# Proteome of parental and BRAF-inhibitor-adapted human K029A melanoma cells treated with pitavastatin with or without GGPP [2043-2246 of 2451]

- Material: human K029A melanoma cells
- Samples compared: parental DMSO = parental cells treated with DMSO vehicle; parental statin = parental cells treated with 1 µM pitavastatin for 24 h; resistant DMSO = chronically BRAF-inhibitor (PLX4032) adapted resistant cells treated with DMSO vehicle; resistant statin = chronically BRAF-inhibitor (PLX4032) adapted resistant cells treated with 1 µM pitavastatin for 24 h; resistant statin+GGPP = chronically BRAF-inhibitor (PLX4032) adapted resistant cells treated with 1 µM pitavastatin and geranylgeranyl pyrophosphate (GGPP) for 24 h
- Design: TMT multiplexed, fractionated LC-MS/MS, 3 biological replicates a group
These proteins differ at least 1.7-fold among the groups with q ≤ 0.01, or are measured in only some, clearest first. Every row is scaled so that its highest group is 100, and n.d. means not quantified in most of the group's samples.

gene	description	parental DMSO	parental statin	resistant DMSO	resistant statin	resistant statin+GGPP
MT-CO2	Cytochrome c oxidase subunit 2	61	65	97	100	50
RARS1	Arginine--tRNA ligase, cytoplasmic	59	57	97	93	100
NDUFAF4	NADH dehydrogenase [ubiquinone] 1 alpha subcomplex assembly factor 4	94	100	62	59	55
WDR77	Methylosome protein WDR77	56	58	100	93	97
SAMM50	Sorting and assembly machinery component 50 homolog	97	100	57	66	60
TUBB4B	Tubulin beta-4B chain	57	58	100	90	94
CCT5	T-complex protein 1 subunit epsilon	58	57	100	86	97
PRKAA1	5'-AMP-activated protein kinase catalytic subunit alpha-1	58	58	96	98	100
RAB4B	Ras-related protein Rab-4B	100	98	52	54	53
FNTA	Protein farnesyltransferase/geranylgeranyltransferase type-1 subunit alpha	99	100	51	59	58
VAMP7	Vesicle-associated membrane protein 7	96	100	56	67	60
HPRT1	Hypoxanthine-guanine phosphoribosyltransferase	60	56	100	82	89
CLIP2	CAP-Gly domain-containing linker protein 2	93	100	58	62	56
EXOSC1	Exosome complex component CSL4	58	55	100	92	91
FEM1A	Protein fem-1 homolog A	51	44	100	69	87
PFKM	ATP-dependent 6-phosphofructokinase	100	92	58	57	65
ETFDH	Electron transfer flavoprotein-ubiquinone oxidoreductase, mitochondrial	98	100	61	60	52
AUP1	Lipid droplet-regulating VLDL assembly factor AUP1	98	100	57	61	63
MIA3	Transport and Golgi organization protein 1 homolog	95	100	56	71	61
GAS7	Growth arrest-specific protein 7	43	42	80	100	83
APTX	Aprataxin	98	100	57	60	58
FASN	Fatty acid synthase	95	100	59	57	62
SPAG5	Sperm-associated antigen 5	93	87	100	54	92
LPP	Lipoma-preferred partner	100	95	57	65	59
TMED2	Transmembrane emp24 domain-containing protein 2	100	97	57	65	62
CD2BP2	CD2 antigen cytoplasmic tail-binding protein 2	57	57	94	86	100
TBC1D13	TBC1 domain family member 13	56	57	100	84	84
TYW5	tRNA wybutosine-synthesizing protein 5	99	100	60	54	52
NUDCD2	NudC domain-containing protein 2	58	54	79	85	100
GCSH	Glycine cleavage system H protein, mitochondrial	100	99	45	65	57
ZNF608	Zinc finger protein 608	100	96	55	81	56
SENP3	Sentrin-specific protease 3	56	56	90	98	100
IFT56	Intraflagellar transport protein 56	54	58	100	92	99
SLC1A5	Neutral amino acid transporter B(0)	83	100	53	53	60
EXOSC9	Exosome complex component RRP45	57	57	100	88	89
ATP5F1EP2	ATP synthase subunit epsilon-like protein, mitochondrial	96	100	55	53	52
A0A096LPI6	Uncharacterized protein	57	58	89	100	85
SLIRP	SRA stem-loop-interacting RNA-binding protein, mitochondrial	99	100	60	59	55
DUS1L	tRNA-dihydrouridine(16/17) synthase [NAD(P)(+)]-like	99	100	58	48	59
FANCA	Fanconi anemia group A protein	100	88	56	51	66
JADE2	E3 ubiquitin-protein ligase Jade-2	97	100	58	53	58
TCIRG1	V-type proton ATPase 116 kDa subunit a 3	100	100	61	69	58
ISCA1	Iron-sulfur cluster assembly 1 homolog, mitochondrial	93	100	51	48	50
CUTA	Protein CutA	100	94	47	59	58
SCAPER	S phase cyclin A-associated protein in the endoplasmic reticulum	100	95	43	46	49
KHDRBS3	KH domain-containing, RNA-binding, signal transduction-associated protein 3	53	55	96	100	85
GALNT11	Polypeptide N-acetylgalactosaminyltransferase 11	99	100	52	71	58
HNMT	Histamine N-methyltransferase	100	90	59	62	53
HECTD1	E3 ubiquitin-protein ligase HECTD1	57	58	94	78	100
ATG9A	Autophagy-related protein 9A	99	100	54	70	61
ERCC5	DNA excision repair protein ERCC-5	54	55	77	100	86
COQ8B	Atypical kinase COQ8B, mitochondrial	100	100	65	73	57
BDH2	Dehydrogenase/reductase SDR family member 6	100	99	57	59	56
ZBTB24	Zinc finger and BTB domain-containing protein 24	97	100	59	45	64
PPP6C	Serine/threonine-protein phosphatase 6 catalytic subunit	100	96	61	59	58
HAUS7	HAUS augmin-like complex subunit 7	61	57	100	79	99
HSPA1B	Heat shock 70 kDa protein 1B	56	59	77	81	100
TFAP4	Transcription factor AP-4	70	68	100	43	86
DNAJC10	DnaJ homolog subfamily C member 10	100	100	57	66	62
EIF5A	Eukaryotic translation initiation factor 5A-1	51	44	90	90	100
ATP5MG	ATP synthase F(0) complex subunit g, mitochondrial	95	100	62	64	57
DIS3L	DIS3-like exonuclease 1	51	54	97	74	100
NUBP1	Cytosolic Fe-S cluster assembly factor NUBP1	58	56	100	89	96
RPN1	Dolichyl-diphosphooligosaccharide--protein glycosyltransferase subunit 1	94	100	57	65	60
WDR37	WD repeat-containing protein 37	96	100	48	52	51
SAPCD2	Suppressor APC domain-containing protein 2	83	91	100	48	95
COLGALT2	Procollagen galactosyltransferase 2	90	100	51	55	52
ZC2HC1A	Zinc finger C2HC domain-containing protein 1A	100	98	56	59	59
CRK	Adapter molecule crk	61	57	92	100	92
ANO10	Anoctamin-10	97	100	57	73	64
ZNF451	E3 SUMO-protein ligase ZNF451	96	100	53	61	58
NADSYN1	Glutamine-dependent NAD(+) synthetase	100	96	53	60	57
BLTP3B	Bridge-like lipid transfer protein family member 3B	96	100	55	63	59
SNX4	Sorting nexin-4	100	98	57	56	60
NTAN1	Protein N-terminal asparagine amidohydrolase	95	100	56	62	53
C1GALT1	Glycoprotein-N-acetylgalactosamine 3-beta-galactosyltransferase 1	93	100	65	71	56
MTMR3	Phosphatidylinositol-3,5-bisphosphate 3-phosphatase MTMR3	98	100	55	64	58
DDT	D-dopachrome decarboxylase	100	78	41	48	42
CREB1	Cyclic AMP-responsive element-binding protein 1	99	100	55	66	60
SLC25A30	Kidney mitochondrial carrier protein 1	97	100	55	60	55
ATP13A1	Endoplasmic reticulum transmembrane helix translocase	57	61	83	100	89
SIK2	Serine/threonine-protein kinase SIK2	57	58	98	93	100
AMBRA1	Activating molecule in BECN1-regulated autophagy protein 1	96	100	56	61	56
NOB1	RNA-binding protein NOB1	60	56	96	85	100
GLCE	D-glucuronyl C5-epimerase	95	100	51	65	55
CEP41	Centrosomal protein of 41 kDa	59	57	100	75	93
TMEM110-MUSTN1	TMEM110-MUSTN1 readthrough	100	100	55	63	62
MTF1	Metal regulatory transcription factor 1	54	55	100	99	93
CHKA	Choline kinase alpha	100	100	72	54	67
NF1	Neurofibromin	100	98	58	68	63
FKBP11	Peptidyl-prolyl cis-trans isomerase FKBP11	100	92	57	66	63
ZFYVE27	Protrudin	98	100	49	46	58
MTIF3	Translation initiation factor IF-3, mitochondrial	95	100	61	67	57
TMEM9B	Transmembrane protein 9B	96	100	55	61	53
TBC1D22A	TBC1 domain family member 22A	93	100	68	55	56
DLG1	Disks large homolog 1	93	100	58	64	63
MTPN	Myotrophin	54	53	72	78	100
ECI2	Enoyl-CoA delta isomerase 2	96	100	52	55	51
MKI67	Proliferation marker protein Ki-67	90	91	100	56	97
SNX11	Sorting nexin-11	92	100	52	49	45
NR2F6	Nuclear receptor subfamily 2 group F member 6	57	55	84	100	94
SEPHS2	Selenide, water dikinase 2	52	53	98	100	96
HELLS	Helicase, lymphoid-specific, isoform CRA_b	84	80	88	55	100
AKT1S1	Proline-rich AKT1 substrate 1	56	54	100	95	93
DHRS7B	Dehydrogenase/reductase SDR family member 7B	58	54	100	91	100
CPTP	Ceramide-1-phosphate transfer protein	100	90	61	54	52
OTUD6B	Deubiquitinase OTUD6B	100	99	64	53	61
TDP2	Tyrosyl-DNA phosphodiesterase 2	92	100	67	50	52
TMED9	Transmembrane emp24 domain-containing protein 9	95	100	50	62	59
INPP5B	Type II inositol 1,4,5-trisphosphate 5-phosphatase	100	100	59	57	60
ZNF280D	Zinc finger protein 280D	97	100	51	65	50
DHX33	ATP-dependent RNA helicase DHX33	95	100	67	57	69
MED29	Intersex-like (Drosophila)	60	50	100	90	95
MRPS12	Small ribosomal subunit protein uS12m	56	52	94	100	96
CDKN2AIPNL	CDKN2AIP N-terminal-like protein	100	99	53	62	69
CIC	Protein capicua homolog	51	56	77	100	73
RPS6KB1	Ribosomal protein S6 kinase beta-1	60	53	100	75	80
NDUFA8	NADH dehydrogenase [ubiquinone] 1 alpha subcomplex subunit 8	59	56	100	92	92
DNPH1	2'-deoxynucleoside 5'-phosphate N-hydrolase 1	100	94	64	63	57
PARP12	Protein mono-ADP-ribosyltransferase PARP12	57	59	88	83	100
CCDC77	Coiled-coil domain-containing protein 77	70	73	100	51	84
TBC1D2	TBC1 domain family member 2A	97	100	63	55	68
PGLS	6-phosphogluconolactonase	62	58	100	88	90
ST3GAL4	CMP-N-acetylneuraminate-beta-galactosamide-alpha-2,3-sialyltransferase 4	58	58	89	100	84
RBM18	Probable RNA-binding protein 18	100	98	79	57	66
TNFRSF10B	Tumor necrosis factor receptor superfamily member 10B	45	52	81	100	73
ADK	Adenosine kinase	60	56	100	94	93
CHST12	Carbohydrate sulfotransferase 12	100	97	48	65	43
MAP3K4	Mitogen-activated protein kinase kinase kinase 4	57	57	95	99	100
GRWD1	Glutamate-rich WD repeat-containing protein 1	56	58	100	88	92
ACOX1	Peroxisomal acyl-coenzyme A oxidase 1	100	99	57	68	69
PCBD1	Pterin-4-alpha-carbinolamine dehydratase	100	93	50	48	52
YIF1A	Protein YIF1A	57	51	100	82	89
DNAJB2	DnaJ homolog subfamily B member 2	100	95	51	65	58
ARPC1B	Actin-related protein 2/3 complex subunit 1B	100	91	58	64	65
NQO2	Ribosyldihydronicotinamide dehydrogenase [quinone]	99	100	62	64	54
CCPG1	Cell cycle progression protein 1	83	100	54	75	60
MXRA7	HBV PreS1-transactivated protein 1	93	100	54	90	79
DHTKD1	2-oxoadipate dehydrogenase complex component E1	95	100	57	66	65
KLHL7	Kelch-like protein 7	92	100	58	65	56
BNIP2	BCL2/adenovirus E1B 19 kDa protein-interacting protein 2	100	96	55	59	66
IFT22	Intraflagellar transport protein 22 homolog	55	57	98	93	100
MID1IP1	Mid1-interacting protein 1	95	100	63	54	74
PROCR	Endothelial protein C receptor	52	55	100	90	99
GBA2	Non-lysosomal glucosylceramidase	97	100	53	73	56
HSPBAP1	HSPB1-associated protein 1	100	97	70	59	57
HJURP	Holliday junction recognition protein	100	100	81	55	83
YRDC	Threonylcarbamoyl-AMP synthase	53	48	100	67	84
YBX3	Y-box-binding protein 3	61	56	97	83	100
ANTKMT	Adenine nucleotide translocase lysine N-methyltransferase	52	53	100	76	91
SMARCA2	SWI/SNF-related matrix-associated actin-dependent regulator of chromatin subfamily A member 2	58	61	80	100	87
MB21D2	Nucleotidyltransferase MB21D2	61	56	100	62	89
CDCA2	Cell division cycle-associated protein 2	100	97	86	53	90
ATPAF2	ATP synthase mitochondrial F1 complex assembly factor 2	54	57	92	100	83
PHF1	PHD finger protein 1	98	100	56	78	53
C11orf54	Ester hydrolase C11orf54	57	50	100	94	86
RXRA	Retinoic acid receptor RXR-alpha	97	100	58	55	61
IBA57	Iron-sulfur cluster assembly factor IBA57, mitochondrial	57	57	92	100	92
ZFTRAF1	Zinc finger TRAF-type-containing protein 1	100	93	54	63	46
GSN	Gelsolin	58	57	70	100	68
CASP3	Caspase-3	47	54	100	89	86
DPAGT1	UDP-N-acetylglucosamine--dolichyl-phosphate N-acetylglucosaminephosphotransferase	48	49	100	94	99
GLUD1	Glutamate dehydrogenase 1, mitochondrial	57	63	88	100	84
NPHP4	Nephrocystin-4	100	95	57	58	60
RNF10	E3 ubiquitin-protein ligase RNF10	50	56	100	94	96
WLS	Protein wntless homolog	97	100	57	71	57
MANBAL	Protein MANBAL	55	54	94	100	89
DENND4B	DENN domain-containing protein 4B	52	53	95	100	94
CDCA8	Borealin	100	99	90	57	94
WDR47	WD repeat-containing protein 47	49	55	78	100	76
C1orf198	Uncharacterized protein C1orf198	100	99	55	56	61
RMI1	RecQ-mediated genome instability protein 1	64	56	99	71	100
SLC9A6	Sodium/hydrogen exchanger 6	97	100	51	63	57
LEMD2	LEM domain-containing protein 2	100	97	55	65	58
NAPA	Alpha-soluble NSF attachment protein	100	90	60	57	61
TLR3	Toll-like receptor 3	58	54	79	100	90
NAT14	Probable N-acetyltransferase 14	49	56	82	100	73
FBXO7	F-box only protein 7	100	98	57	61	52
NEURL4	Neuralized-like protein 4	54	55	87	100	88
EXTL3	Exostosin-like 3	95	100	54	63	60
AGTPBP1	Cytosolic carboxypeptidase 1	89	100	52	46	46
PRMT9	Protein arginine N-methyltransferase 9	59	57	100	91	89
CENPI	Centromere protein I	100	92	60	53	60
MYEF2	Myelin expression factor 2	100	86	47	49	47
RABAC1	Prenylated Rab acceptor protein 1	60	62	54	100	62
MED26	Mediator of RNA polymerase II transcription subunit 26	53	54	100	93	85
TNPO2	Transportin-2	59	49	100	94	89
MRFAP1	MORF4 family-associated protein 1	55	47	79	53	100
NIPSNAP3A	Protein NipSnap homolog 3A	98	100	54	63	53
AKAP10	A-kinase anchor protein 10, mitochondrial	51	52	94	100	97
GPR180	Integral membrane protein GPR180	98	100	56	56	55
RFX5	DNA-binding protein RFX5	55	53	80	100	79
ACYP2	Acylphosphatase	46	42	80	100	79
MRPL30	Large ribosomal subunit protein uL30m	58	55	95	100	94
TRMT61A	tRNA (adenine(58)-N(1))-methyltransferase catalytic subunit TRMT61A	56	53	90	88	100
HTRA2	Serine protease HTRA2, mitochondrial	99	100	54	62	57
MED15	Mediator of RNA polymerase II transcription subunit 15	100	93	62	57	59
RDH13	Retinol dehydrogenase 13	98	100	56	60	60
PURB	Transcriptional regulator protein Pur-beta	54	55	100	93	89
CLNS1A	Methylosome subunit pICln	60	54	89	76	100
STX10	Syntaxin-10	58	55	99	100	90
APEX2	DNA-(apurinic or apyrimidinic site) endonuclease 2	42	38	100	49	81
MYBL2	Myb-related protein B	100	95	80	55	74
CREG1	Cellular repressor of E1A-stimulated genes 1, isoform CRA_a	48	44	70	71	100